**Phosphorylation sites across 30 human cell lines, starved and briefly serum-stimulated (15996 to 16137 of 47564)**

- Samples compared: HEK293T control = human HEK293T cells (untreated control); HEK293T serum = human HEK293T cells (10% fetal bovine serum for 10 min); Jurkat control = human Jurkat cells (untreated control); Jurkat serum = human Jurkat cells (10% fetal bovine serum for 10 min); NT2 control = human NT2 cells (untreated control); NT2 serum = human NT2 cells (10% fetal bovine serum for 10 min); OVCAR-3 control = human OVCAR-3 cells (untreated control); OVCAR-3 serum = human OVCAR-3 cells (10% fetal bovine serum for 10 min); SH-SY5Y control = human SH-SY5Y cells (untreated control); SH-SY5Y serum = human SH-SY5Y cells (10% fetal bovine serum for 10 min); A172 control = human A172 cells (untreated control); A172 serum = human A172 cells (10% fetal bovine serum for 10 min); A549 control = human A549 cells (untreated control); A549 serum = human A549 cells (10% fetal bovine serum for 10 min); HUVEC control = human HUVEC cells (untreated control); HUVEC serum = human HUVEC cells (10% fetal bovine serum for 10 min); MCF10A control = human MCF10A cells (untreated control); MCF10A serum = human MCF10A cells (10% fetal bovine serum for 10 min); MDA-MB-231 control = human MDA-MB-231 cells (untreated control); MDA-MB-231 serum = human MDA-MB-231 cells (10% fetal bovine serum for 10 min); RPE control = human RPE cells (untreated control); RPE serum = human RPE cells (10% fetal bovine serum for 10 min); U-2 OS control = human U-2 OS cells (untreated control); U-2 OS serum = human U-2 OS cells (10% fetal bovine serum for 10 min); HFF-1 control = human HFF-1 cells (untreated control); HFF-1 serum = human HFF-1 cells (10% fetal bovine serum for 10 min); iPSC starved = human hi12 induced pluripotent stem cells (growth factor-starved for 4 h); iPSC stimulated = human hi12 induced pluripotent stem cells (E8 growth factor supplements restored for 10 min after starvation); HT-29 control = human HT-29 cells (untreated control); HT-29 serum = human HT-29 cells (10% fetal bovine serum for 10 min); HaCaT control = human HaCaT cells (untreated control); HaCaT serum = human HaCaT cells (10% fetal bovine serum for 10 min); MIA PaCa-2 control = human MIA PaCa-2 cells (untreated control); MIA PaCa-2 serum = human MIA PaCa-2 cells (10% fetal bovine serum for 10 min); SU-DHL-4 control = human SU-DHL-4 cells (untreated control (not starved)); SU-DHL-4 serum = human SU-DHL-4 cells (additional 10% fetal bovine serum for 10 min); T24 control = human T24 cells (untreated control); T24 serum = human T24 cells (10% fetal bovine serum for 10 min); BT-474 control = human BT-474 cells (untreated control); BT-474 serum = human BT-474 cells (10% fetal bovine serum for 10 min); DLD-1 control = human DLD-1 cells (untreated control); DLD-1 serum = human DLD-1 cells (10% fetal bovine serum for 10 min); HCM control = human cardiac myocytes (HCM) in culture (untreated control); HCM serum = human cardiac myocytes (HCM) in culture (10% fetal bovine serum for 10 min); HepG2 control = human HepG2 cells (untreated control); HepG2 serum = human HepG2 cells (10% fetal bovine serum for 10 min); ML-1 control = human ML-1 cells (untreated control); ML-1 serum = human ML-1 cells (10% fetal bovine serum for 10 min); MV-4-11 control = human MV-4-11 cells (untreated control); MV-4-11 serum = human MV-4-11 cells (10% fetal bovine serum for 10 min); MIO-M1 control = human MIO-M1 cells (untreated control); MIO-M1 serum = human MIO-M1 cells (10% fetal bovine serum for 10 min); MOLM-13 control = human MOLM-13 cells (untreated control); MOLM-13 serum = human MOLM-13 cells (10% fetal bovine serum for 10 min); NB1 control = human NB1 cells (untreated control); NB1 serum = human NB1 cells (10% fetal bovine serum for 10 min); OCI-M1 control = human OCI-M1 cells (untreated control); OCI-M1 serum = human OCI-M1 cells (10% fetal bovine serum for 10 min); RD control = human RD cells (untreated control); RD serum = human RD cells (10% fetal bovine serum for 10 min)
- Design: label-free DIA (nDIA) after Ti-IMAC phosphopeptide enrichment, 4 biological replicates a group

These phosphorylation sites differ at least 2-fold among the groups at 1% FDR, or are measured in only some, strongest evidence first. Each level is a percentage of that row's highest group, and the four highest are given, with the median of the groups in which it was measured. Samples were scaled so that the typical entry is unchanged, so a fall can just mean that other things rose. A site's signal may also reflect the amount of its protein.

| symbol | residue | protein id | name | levels |
| --- | --- | --- | --- | --- |
| STRN | S259 | O43815 | Striatin | NB1 serum (100), NB1 control (98), SH-SY5Y control (90), DLD-1 control (89), median of 54 (29) |
| SLC35E1 | S398 | Q96K37 | Solute carrier family 35 member E1 | MDA-MB-231 serum (100), ML-1 serum (85), ML-1 control (46), RPE serum (40), median of 28 (13) |
| ATXN7L2 | S575 | Q5T6C5 | Ataxin-7-like protein 2 | Jurkat serum (100), Jurkat control (93), HT-29 control (82), HT-29 serum (81), median of 56 (32) |
| MAST4 | S1694 | O15021 | Microtubule-associated serine/threonine-protein kinase 4 | MCF10A control (100), MCF10A serum (96), HCM control (67), HCM serum (64), median of 20 (13) |
| DENND4C | S973 | Q5VZ89 | DENN domain-containing protein 4C | OVCAR-3 serum (100), NB1 serum (91), RPE serum (88), A172 serum (87), median of 60 (25) |
| SGPP1 | S101 | Q9BX95 | Sphingosine-1-phosphate phosphatase 1 | T24 control (100), HaCaT serum (84), HaCaT control (73), T24 serum (70), median of 54 (14) |
| ARHGAP32 | S856 | A7KAX9 | Rho GTPase-activating protein 32 | DLD-1 serum (100), HaCaT serum (68), DLD-1 control (57), MCF10A control (56), median of 58 (12) |
| PRKD3 | S44 | O94806 | Serine/threonine-protein kinase D3 | HFF-1 serum (100), HEK293T serum (91), HCM serum (85), HEK293T control (85), median of 48 (29) |
| MAP3K11 | S548 | Q16584 | Mitogen-activated protein kinase kinase kinase 11 | OVCAR-3 control (100), OVCAR-3 serum (82), Jurkat serum (81), Jurkat control (80), median of 58 (22) |
| CRIM1 | T1035 | Q9NZV1 | Cysteine-rich motor neuron 1 protein | ML-1 control (100), ML-1 serum (86), HUVEC serum (62), A172 control (57), median of 30 (25) |
| TMPO | S159 | P42166 | Lamina-associated polypeptide 2, isoform alpha | SU-DHL-4 serum (100), SU-DHL-4 control (86), NB1 serum (80), NB1 control (79), median of 58 (20) |
| RFX7 | S418 | Q2KHR2 | DNA-binding protein RFX7 | OCI-M1 serum (100), OCI-M1 control (96), HaCaT serum (95), NB1 serum (83), median of 60 (36) |
| TBCEL | T37 | Q5QJ74 | Tubulin-specific chaperone cofactor E-like protein | SH-SY5Y control (100), MDA-MB-231 control (74), RD control (60), OVCAR-3 control (57), median of 38 (22) |
| LRBA | Y1016 | P50851 | Lipopolysaccharide-responsive and beige-like anchor protein | OCI-M1 serum (100), OCI-M1 control (87), iPSC stimulated (80), iPSC starved (76), median of 44 (20) |
| PPIP5K2 | S223 | O43314 | Inositol hexakisphosphate and diphosphoinositol-pentakisphosphate kinase 2 | SU-DHL-4 control (100), OCI-M1 serum (88), OCI-M1 control (75), A172 serum (42), median of 32 (20) |
| DOCK4 | S1808 | Q8N1I0 | Dedicator of cytokinesis protein 4 | HUVEC control (100), HUVEC serum (45), ML-1 control (35), OVCAR-3 control (27), median of 26 (10) |
| AFDN | S424 | P55196 | Afadin | HepG2 control (100), HepG2 serum (99), HFF-1 control (57), HFF-1 serum (50), median of 54 (20) |
| FAM120A | T428 | Q9NZB2 | Constitutive coactivator of PPAR-gamma-like protein 1 | MIO-M1 control (100), NB1 serum (90), HCM serum (85), NB1 control (83), median of 58 (23) |
| AHNAK | S4540 | Q09666 | Neuroblast differentiation-associated protein AHNAK | T24 serum (100), HaCaT control (94), HaCaT serum (73), T24 control (66), median of 18 (16) |
| SP1 | S7 | P08047 | Transcription factor Sp1 | U-2 OS serum (100), SU-DHL-4 serum (92), A549 serum (67), U-2 OS control (64), median of 60 (24) |
| MYLK | Y611 | Q15746 | Myosin light chain kinase, smooth muscle | HFF-1 control (100), RPE control (88), HFF-1 serum (84), RPE serum (74), median of 16 (4) |
| VCL | S809 | P18206 | Vinculin | RPE serum (100), RPE control (98), DLD-1 serum (83), HFF-1 control (81), median of 44 (27) |
| FLYWCH2 | S17 | Q96CP2 | FLYWCH family member 2 | ML-1 serum (100), ML-1 control (76), MIO-M1 serum (50), MIA PaCa-2 control (41), median of 24 (7) |
| DDX28 | S524 | Q9NUL7 | Probable ATP-dependent RNA helicase DDX28 | HepG2 control (100), HepG2 serum (73), MCF10A control (46), NT2 control (33), median of 32 (17) |
| VIRMA | S138 | Q69YN4 | Protein virilizer homolog | SU-DHL-4 control (100), SU-DHL-4 serum (89), HepG2 serum (85), HT-29 control (81), median of 60 (46) |
| CRTC3 | S391 | Q6UUV7 | CREB-regulated transcription coactivator 3 | HFF-1 control (100), MIO-M1 serum (100), HFF-1 serum (77), MIO-M1 control (70), median of 54 (17) |
| CDC42EP1 | S101 | Q00587 | Cdc42 effector protein 1 | T24 control (100), RPE serum (99), RPE control (91), HEK293T serum (83), median of 50 (35) |
| ZNF638 | S560 | Q14966 | Zinc finger protein 638 | SH-SY5Y control (100), NT2 control (87), U-2 OS serum (85), HEK293T control (81), median of 58 (25) |
| ZNF638 | S558 | Q14966 | Zinc finger protein 638 | SH-SY5Y control (100), NT2 control (87), U-2 OS serum (85), HEK293T control (81), median of 58 (25) |
| SRRM2 | T1511 | Q9UQ35 | Serine/arginine repetitive matrix protein 2 | NT2 serum (100), SH-SY5Y control (65), NT2 control (56), SH-SY5Y serum (47), median of 12 (19) |
| EZHIP | T463 | Q86X51 | EZH inhibitory protein | U-2 OS serum (100), U-2 OS control (83), NT2 control (1), NT2 serum (<1), median of 8 (<1) |
| EEPD1 | S554 | Q7L9B9 | Endonuclease/exonuclease/phosphatase family domain-containing protein 1 | SU-DHL-4 control (100), SU-DHL-4 serum (92), Jurkat control (21), HT-29 serum (17), median of 20 (3) |
| SCRIB | S835 | Q14160 | Protein scribble homolog | A549 serum (100), A549 control (90), HCM serum (87), HFF-1 serum (79), median of 60 (44) |
| STK25 | T174 | O00506 | Serine/threonine-protein kinase 25 | MCF10A control (100), MCF10A serum (98), HFF-1 serum (98), DLD-1 control (89), median of 60 (38) |
| CCDC88A | S1702 | Q3V6T2 | Girdin | HFF-1 control (100), A172 control (98), HCM control (88), RPE control (88), median of 54 (23) |
| ABRAXAS2 | S280 | Q15018 | BRISC complex subunit Abraxas 2 | HCM serum (100), NB1 serum (69), HFF-1 serum (65), RPE serum (59), median of 60 (25) |
| EFCAB7 | S206 | A8K855 | EF-hand calcium-binding domain-containing protein 7 | HFF-1 control (100), MIO-M1 control (81), RPE control (73), NB1 control (53), median of 50 (24) |
| LRRK2 | S910 | Q5S007 | Leucine-rich repeat serine/threonine-protein kinase 2 | A549 serum (100), A549 control (96), HFF-1 control (78), HFF-1 serum (70), median of 18 (5) |
| ZCCHC8 | T485 | Q6NZY4 | Zinc finger CCHC domain-containing protein 8 | SU-DHL-4 control (100), SU-DHL-4 serum (89), OCI-M1 control (75), HaCaT serum (70), median of 54 (24) |
| PKP2 | S197 | Q99959 | Plakophilin-2 | DLD-1 serum (100), DLD-1 control (97), HaCaT control (97), MCF10A control (88), median of 26 (24) |
| FOXC2 | S281 | Q99958 | Forkhead box protein C2 | RPE control (100), RPE serum (90), HUVEC serum (87), HUVEC control (83), median of 18 (18) |
| CASP7 | S37 | P55210 | Caspase-7 | ML-1 control (100), ML-1 serum (72), MIO-M1 serum (54), OVCAR-3 control (42), median of 38 (13) |
| NUMA1 | S2062 | Q14980 | Nuclear mitotic apparatus protein 1 | OCI-M1 control (100), OCI-M1 serum (71), SH-SY5Y control (23), SH-SY5Y serum (18), median of 18 (8) |
| STAU2 | T488 | Q9NUL3 | Double-stranded RNA-binding protein Staufen homolog 2 | T24 serum (100), MOLM-13 control (90), Jurkat serum (89), Jurkat control (84), median of 60 (31) |
| NGFR | S311 | P08138 | Tumor necrosis factor receptor superfamily member 16 | RD control (100), RD serum (94), NT2 serum (10), NT2 control (10), median of 12 (5) |
| ZNF385A | S384 | Q96PM9 | Zinc finger protein 385A | HaCaT serum (100), HaCaT control (79), OCI-M1 serum (41), OCI-M1 control (37), median of 28 (4) |
| CYFIP1 | S872 | Q7L576 | Cytoplasmic FMR1-interacting protein 1 | HUVEC control (100), HUVEC serum (85), ML-1 control (67), HCM serum (66), median of 44 (34) |
| SGK3 | S121 | Q96BR1 | Serine/threonine-protein kinase Sgk3 | MOLM-13 serum (100), MOLM-13 control (78), SU-DHL-4 control (16), MV-4-11 control (14), median of 10 (10) |
| MAP4K4 | S868 | O95819 | Mitogen-activated protein kinase kinase kinase kinase 4 | RD serum (100), RD control (99), HCM serum (95), Jurkat serum (92), median of 46 (22) |
| DDX50 | S82 | Q9BQ39 | ATP-dependent RNA helicase DDX50 | HEK293T serum (100), MDA-MB-231 serum (80), Jurkat serum (76), Jurkat control (73), median of 38 (16) |
| SPAG9 | S265 | O60271 | C-Jun-amino-terminal kinase-interacting protein 4 | MIA PaCa-2 control (100), MIA PaCa-2 serum (96), HEK293T control (44), T24 serum (38), median of 28 (12) |
| MCM2 | S599 | P49736 | DNA replication licensing factor MCM2 | MOLM-13 serum (100), MOLM-13 control (75), OCI-M1 control (39), OCI-M1 serum (37), median of 16 (2) |
| MAPRE1 | S140 | Q15691 | Microtubule-associated protein RP/EB family member 1 | T24 control (100), OVCAR-3 control (88), OVCAR-3 serum (64), iPSC stimulated (63), median of 50 (12) |
| ZC3HC1 | S354 | Q86WB0 | Zinc finger C3HC-type protein 1 | MV-4-11 serum (100), HUVEC control (91), HUVEC serum (90), MV-4-11 control (81), median of 54 (22) |
| DCP1A | S315 | Q9NPI6 | mRNA-decapping enzyme 1A | NB1 control (100), NB1 serum (79), DLD-1 serum (53), MIA PaCa-2 control (52), median of 60 (19) |
| BRSK2 | S520 | Q8IWQ3 | Serine/threonine-protein kinase BRSK2 | NT2 serum (100), MIA PaCa-2 serum (100), A172 serum (94), iPSC starved (87), median of 20 (40) |
| VPS26B | S302 | Q4G0F5 | Vacuolar protein sorting-associated protein 26B | HFF-1 serum (100), HUVEC serum (83), MIO-M1 serum (74), MCF10A serum (59), median of 44 (20) |
| INPP5F | S1069 | Q9Y2H2 | Phosphatidylinositide phosphatase SAC2 | NB1 control (100), A172 control (40), A172 serum (24), NT2 control (23), median of 34 (9) |
| CAMK2G | T369 | Q13555 | Calcium/calmodulin-dependent protein kinase type II subunit gamma | ML-1 control (100), HUVEC control (88), BT-474 control (85), HUVEC serum (56), median of 16 (38) |
| CEP131 | S150 | Q9UPN4 | Centrosomal protein of 131 kDa | T24 control (100), SH-SY5Y serum (74), SH-SY5Y control (69), OVCAR-3 control (50), median of 54 (15) |
| TTBK2 | S1143 | Q6IQ55 | Tau-tubulin kinase 2 | NB1 control (100), SH-SY5Y control (78), SH-SY5Y serum (74), NB1 serum (71), median of 36 (14) |
| RPS6KA5 | S376 | O75582 | Ribosomal protein S6 kinase alpha-5 | T24 serum (100), BT-474 serum (59), MCF10A serum (50), U-2 OS serum (30), median of 42 (6) |
| CCDC15 | S397 | Q0P6D6 | Coiled-coil domain-containing protein 15 | HEK293T control (100), HEK293T serum (85), MIO-M1 serum (74), MDA-MB-231 control (65), median of 30 (20) |
| EIF2AK4 | S572 | Q9P2K8 | eIF-2-alpha kinase GCN2 | HFF-1 serum (100), ML-1 serum (78), MCF10A serum (62), RPE serum (58), median of 26 (4) |
| LAD1 | S38 | O00515 | Ladinin-1 | HaCaT serum (100), OVCAR-3 serum (34), MCF10A serum (30), HT-29 serum (20), median of 14 (11) |
| IRF2BP2 | S460 | Q7Z5L9 | Interferon regulatory factor 2-binding protein 2 | MV-4-11 serum (100), MOLM-13 control (96), SH-SY5Y control (95), SH-SY5Y serum (93), median of 60 (39) |
| PML | S504 | P29590 | Protein PML | ML-1 control (100), ML-1 serum (78), A172 control (51), HaCaT control (42), median of 56 (12) |
| PML | S505 | P29590 | Protein PML | ML-1 control (100), T24 serum (92), ML-1 serum (78), A172 control (51), median of 56 (12) |
| EXOC8 | S19 | Q8IYI6 | Exocyst complex component 8 | HUVEC control (100), HUVEC serum (82), OVCAR-3 serum (59), RPE control (56), median of 54 (10) |
| CABLES1 | S242 | Q8TDN4 | CDK5 and ABL1 enzyme substrate 1 | HCM serum (100), HEK293T control (100), HepG2 serum (98), HFF-1 serum (97), median of 52 (21) |
| PUM2 | S587 | Q8TB72 | Pumilio homolog 2 | ML-1 serum (100), NB1 serum (88), MIO-M1 serum (83), MCF10A control (83), median of 60 (26) |
| UTP14A | S434 | Q9BVJ6 | U3 small nucleolar RNA-associated protein 14 homolog A | MIA PaCa-2 serum (100), OVCAR-3 serum (82), HCM serum (70), DLD-1 serum (65), median of 46 (21) |
| RPS9 | S163 | P46781 | Small ribosomal subunit protein uS4 | MOLM-13 control (100), MOLM-13 serum (94), OCI-M1 control (37), OCI-M1 serum (32), median of 30 (6) |
| SDCCAG8 | S4 | Q86SQ7 | Serologically defined colon cancer antigen 8 | HCM serum (100), HCM control (69), OCI-M1 serum (59), BT-474 serum (58), median of 60 (24) |
| VTI1B | T103 | Q9UEU0 | Vesicle transport through interaction with t-SNAREs homolog 1B | T24 control (100), BT-474 serum (93), iPSC stimulated (90), NB1 control (87), median of 46 (41) |
| METTL13 | S267 | Q8N6R0 | eEF1A lysine and N-terminal methyltransferase | NB1 control (100), NB1 serum (95), OCI-M1 serum (95), MV-4-11 serum (87), median of 36 (17) |
| STK11IP | S421 | Q8N1F8 | Serine/threonine-protein kinase 11-interacting protein | A172 serum (100), iPSC stimulated (70), A172 control (62), U-2 OS serum (58), median of 28 (13) |
| TMCC3 | S36 | Q9ULS5 | Transmembrane and coiled-coil domain protein 3 | OVCAR-3 serum (100), OVCAR-3 control (64), RPE serum (44), T24 serum (19), median of 16 (4) |
| SETD2 | S131 | Q9BYW2 | Histone-lysine N-methyltransferase SETD2 | MDA-MB-231 serum (100), NT2 serum (98), MDA-MB-231 control (90), SU-DHL-4 serum (88), median of 60 (48) |
| IRS1 | S527 | P35568 | Insulin receptor substrate 1 | HCM serum (100), HT-29 serum (79), DLD-1 serum (66), MIO-M1 serum (60), median of 44 (17) |
| ARHGEF26 | S80 | Q96DR7 | Rho guanine nucleotide exchange factor 26 | DLD-1 serum (100), DLD-1 control (93), MDA-MB-231 control (91), NB1 serum (85), median of 46 (32) |
| EEF2K | S474 | O00418 | Eukaryotic elongation factor 2 kinase | HaCaT serum (100), SU-DHL-4 serum (42), HaCaT control (29), SU-DHL-4 control (29), median of 18 (2) |
| SLC25A46 | S34 | Q96AG3 | Mitochondrial outer membrane protein SLC25A46 | HCM serum (100), HFF-1 serum (89), HCM control (82), MIO-M1 serum (71), median of 58 (20) |
| LRRFIP2 | S320 | Q9Y608 | Leucine-rich repeat flightless-interacting protein 2 | HFF-1 control (100), HFF-1 serum (88), A172 serum (31), A172 control (29), median of 40 (7) |
| CGAS | S305 | Q8N884 | Cyclic GMP-AMP synthase | MOLM-13 serum (100), MOLM-13 control (88), MDA-MB-231 control (43), MDA-MB-231 serum (38), median of 22 (17) |
| ARAF | S257 | P10398 | Serine/threonine-protein kinase A-Raf | A549 serum (100), HUVEC control (99), A172 serum (97), MCF10A control (97), median of 60 (39) |
| KMT2D | S3130 | O14686 | Histone-lysine N-methyltransferase 2D | HepG2 serum (100), SU-DHL-4 control (82), SU-DHL-4 serum (78), MV-4-11 serum (77), median of 60 (30) |
| NACA | S860 | E9PAV3 | Nascent polypeptide-associated complex subunit alpha, muscle-specific form | RD control (100), RD serum (100), NB1 serum (6), NB1 control (5), median of 8 (3) |
| USP42 | S1226 | Q9H9J4 | Ubiquitin carboxyl-terminal hydrolase 42 | U-2 OS serum (100), U-2 OS control (86), Jurkat serum (86), Jurkat control (78), median of 52 (15) |
| ELF1 | S187 | P32519 | ETS-related transcription factor Elf-1 | SU-DHL-4 control (100), SU-DHL-4 serum (85), MV-4-11 serum (76), MV-4-11 control (70), median of 60 (13) |
| PKP3 | S118 | Q9Y446 | Plakophilin-3 | HaCaT control (100), HaCaT serum (87), MCF10A control (49), MCF10A serum (37), median of 18 (14) |
| EZR | Y424 | P15311 | Ezrin | MOLM-13 serum (100), SU-DHL-4 serum (79), SU-DHL-4 control (72), MOLM-13 control (69), median of 14 (26) |
| PEX14 | S4 | O75381 | Peroxisomal membrane protein PEX14 | MCF10A control (100), MCF10A serum (76), HT-29 serum (32), MIA PaCa-2 serum (28), median of 10 (24) |
| CARMIL1 | S1280 | Q5VZK9 | F-actin-uncapping protein LRRC16A | MCF10A serum (100), HCM control (76), HCM serum (75), MCF10A control (56), median of 32 (13) |
| PRRC2A | S380 | P48634 | Protein PRRC2A | SU-DHL-4 control (100), MIA PaCa-2 control (93), HT-29 serum (83), SU-DHL-4 serum (79), median of 60 (12) |
| RABGAP1L | S459 | Q5R372 | Rab GTPase-activating protein 1-like | NB1 control (100), NB1 serum (98), SH-SY5Y control (63), SH-SY5Y serum (55), median of 30 (9) |
| LLGL1 | T704 | Q15334 | Lethal(2) giant larvae protein homolog 1 | MDA-MB-231 control (100), HUVEC control (96), A172 control (94), iPSC starved (94), median of 52 (35) |
| MTOR | S2478 | P42345 | Serine/threonine-protein kinase mTOR | HCM serum (100), A172 control (74), HFF-1 serum (71), BT-474 control (70), median of 58 (30) |
| ZC3H6 | S844 | P61129 | Zinc finger CCCH domain-containing protein 6 | Jurkat control (100), SH-SY5Y control (92), Jurkat serum (85), SH-SY5Y serum (82), median of 40 (21) |
| PTPN22 | S414 | Q9Y2R2 | Tyrosine-protein phosphatase non-receptor type 22 | SU-DHL-4 control (100), SU-DHL-4 serum (98), OCI-M1 serum (33), OCI-M1 control (29), median of 20 (19) |
| ZNF638 | S383 | Q14966 | Zinc finger protein 638 | DLD-1 serum (100), HCM serum (88), RPE serum (74), HFF-1 serum (73), median of 60 (21) |
| MAGED2 | S247 | Q9UNF1 | Melanoma-associated antigen D2 | A172 serum (100), A172 control (88), U-2 OS control (83), U-2 OS serum (74), median of 60 (34) |
| OVCA2 | S168 | Q8WZ82 | Esterase OVCA2 | MOLM-13 serum (100), MV-4-11 serum (79), HFF-1 control (79), MOLM-13 control (74), median of 48 (24) |
| SUN2 | S12 | Q9UH99 | SUN domain-containing protein 2 | MV-4-11 serum (100), MV-4-11 control (90), MCF10A serum (90), RPE serum (80), median of 54 (20) |
| ANKZF1 | S675 | Q9H8Y5 | tRNA endonuclease ANKZF1 | HepG2 serum (100), iPSC stimulated (98), ML-1 serum (97), MIO-M1 serum (79), median of 60 (43) |
| STAU2 | S492 | Q9NUL3 | Double-stranded RNA-binding protein Staufen homolog 2 | T24 serum (100), MOLM-13 control (89), U-2 OS serum (78), MOLM-13 serum (76), median of 60 (30) |
| PSMD3 | S481 | O43242 | 26S proteasome non-ATPase regulatory subunit 3 | BT-474 control (100), BT-474 serum (82), RD control (41), RD serum (35), median of 36 (3) |
| BLM | S422 | P54132 | RecQ-like DNA helicase BLM | MV-4-11 control (100), MV-4-11 serum (89), MOLM-13 control (81), MOLM-13 serum (79), median of 46 (24) |
| MDH1 | S217 | P40925 | Malate dehydrogenase, cytoplasmic | MDA-MB-231 serum (100), U-2 OS control (69), U-2 OS serum (69), MDA-MB-231 control (39), median of 30 (14) |
| CDC7 | S16 | O00311 | Cell division cycle 7-related protein kinase | iPSC starved (100), iPSC stimulated (82), HEK293T control (74), HEK293T serum (67), median of 28 (11) |
| PXN | S85 | P49023 | Paxillin | A172 control (100), A172 serum (96), HUVEC serum (95), HUVEC control (94), median of 58 (40) |
| MPHOSPH9 | S516 | Q99550 | M-phase phosphoprotein 9 | SU-DHL-4 control (100), SU-DHL-4 serum (85), Jurkat control (77), NB1 serum (70), median of 44 (21) |
| MASTL | S370 | Q96GX5 | Serine/threonine-protein kinase greatwall | NT2 serum (100), NT2 control (97), iPSC stimulated (91), iPSC starved (90), median of 60 (32) |
| NUP153 | S182 | P49790 | Nuclear pore complex protein Nup153 | OCI-M1 serum (100), OCI-M1 control (89), SU-DHL-4 serum (81), SU-DHL-4 control (73), median of 28 (27) |
| ESYT2 | S758 | A0FGR8 | Extended synaptotagmin-2 | MIA PaCa-2 control (100), HUVEC control (91), RPE control (86), HUVEC serum (79), median of 60 (40) |
| SMTN | S523 | P53814 | Smoothelin | HCM control (100), HCM serum (71), HFF-1 control (63), HUVEC serum (62), median of 26 (10) |
| TNK2 | S757 | Q07912 | Activated CDC42 kinase 1 | A172 serum (100), A172 control (94), MDA-MB-231 control (37), iPSC starved (30), median of 34 (8) |
| NOL9 | S487 | Q5SY16 | Polynucleotide 5'-hydroxyl-kinase NOL9 | U-2 OS serum (100), U-2 OS control (77), A172 serum (51), OCI-M1 control (48), median of 38 (11) |
| RFX7 | S1125 | Q2KHR2 | DNA-binding protein RFX7 | SU-DHL-4 serum (100), SU-DHL-4 control (98), Jurkat serum (94), Jurkat control (89), median of 60 (39) |
| RFX7 | T1122 | Q2KHR2 | DNA-binding protein RFX7 | SU-DHL-4 serum (100), SU-DHL-4 control (98), Jurkat serum (94), Jurkat control (89), median of 60 (39) |
| SNTB1 | S126 | Q13884 | Beta-1-syntrophin | HCM serum (100), RD serum (72), RD control (46), HCM control (43), median of 16 (7) |
| LRRC8D | S246 | Q7L1W4 | Volume-regulated anion channel subunit LRRC8D | HaCaT control (100), HaCaT serum (71), OVCAR-3 control (70), HUVEC control (63), median of 56 (13) |
| PHLDB3 | S254 | Q6NSJ2 | Pleckstrin homology-like domain family B member 3 | BT-474 serum (100), BT-474 control (95), Jurkat serum (90), Jurkat control (86), median of 26 (6) |
| MAPT | T529 | P10636 | Microtubule-associated protein tau | NB1 control (100), NB1 serum (61), BT-474 serum (8), BT-474 control (4), median of 12 (1) |
| ZC3HAV1 | S407 | Q7Z2W4 | Zinc finger CCCH-type antiviral protein 1 | OVCAR-3 control (100), A549 serum (80), RD serum (71), OVCAR-3 serum (63), median of 20 (9) |
| ZNF217 | S407 | O75362 | Zinc finger protein 217 | MIA PaCa-2 serum (100), MIA PaCa-2 control (88), BT-474 serum (61), BT-474 control (59), median of 60 (22) |
| RNH1 | T82 | P13489 | Ribonuclease inhibitor | MV-4-11 serum (100), MIO-M1 serum (82), MIO-M1 control (71), MV-4-11 control (70), median of 60 (16) |
| SET | S63 | Q01105 | Protein SET | MCF10A serum (100), HaCaT serum (93), MIA PaCa-2 serum (93), MCF10A control (79), median of 60 (19) |
| CCDC88A | S1587 | Q3V6T2 | Girdin | SU-DHL-4 serum (100), SU-DHL-4 control (92), HUVEC control (78), HCM serum (50), median of 44 (17) |
| CAPZB | S2 | P47756 | F-actin-capping protein subunit beta | SU-DHL-4 serum (100), SU-DHL-4 control (86), OCI-M1 control (38), BT-474 control (38), median of 60 (13) |
| NSD1 | S2573 | Q96L73 | Histone-lysine N-methyltransferase, H3 lysine-36 specific | iPSC stimulated (100), iPSC starved (92), NT2 control (71), HEK293T control (58), median of 50 (7) |
| ASXL2 | S526 | Q76L83 | Putative Polycomb group protein ASXL2 | NT2 control (100), MOLM-13 serum (88), HaCaT serum (50), T24 control (48), median of 24 (11) |
| TRUB1 | T34 | Q8WWH5 | Pseudouridylate synthase TRUB1 | HEK293T serum (100), iPSC starved (96), iPSC stimulated (95), HEK293T control (75), median of 30 (15) |
| FAAP20 | S113 | Q6NZ36 | Fanconi anemia core complex-associated protein 20 | T24 control (100), DLD-1 control (95), DLD-1 serum (92), A549 control (86), median of 58 (46) |
| PRDM2 | S743 | Q13029 | PR domain zinc finger protein 2 | OVCAR-3 control (100), SU-DHL-4 control (70), OVCAR-3 serum (62), Jurkat control (52), median of 36 (23) |
| RREB1 | S1273 | Q92766 | Ras-responsive element-binding protein 1 | OCI-M1 serum (100), OCI-M1 control (99), iPSC stimulated (77), MOLM-13 serum (64), median of 36 (19) |
| ERF | S548 | P50548 | ETS domain-containing transcription factor ERF | MIO-M1 control (100), A172 control (76), SH-SY5Y control (70), BT-474 control (69), median of 46 (22) |
| RP2 | S28 | O75695 | Protein XRP2 | SU-DHL-4 serum (100), SU-DHL-4 control (96), HCM control (41), HCM serum (33), median of 60 (13) |
| ALDH2 | S91 | P05091 | Aldehyde dehydrogenase, mitochondrial | HepG2 control (100), HepG2 serum (94), BT-474 serum (81), BT-474 control (66), median of 16 (8) |
| OCIAD1 | S108 | Q9NX40 | OCIA domain-containing protein 1 | A549 control (100), OVCAR-3 control (96), A549 serum (94), OVCAR-3 serum (85), median of 60 (29) |
| RAB4A | S2 | P20338 | Ras-related protein Rab-4A | HEK293T serum (100), RPE control (68), SU-DHL-4 serum (63), MCF10A serum (62), median of 58 (32) |
| HNRNPLL | S61 | Q8WVV9 | Heterogeneous nuclear ribonucleoprotein L-like | MIA PaCa-2 serum (100), MIA PaCa-2 control (83), NT2 control (70), NT2 serum (66), median of 58 (16) |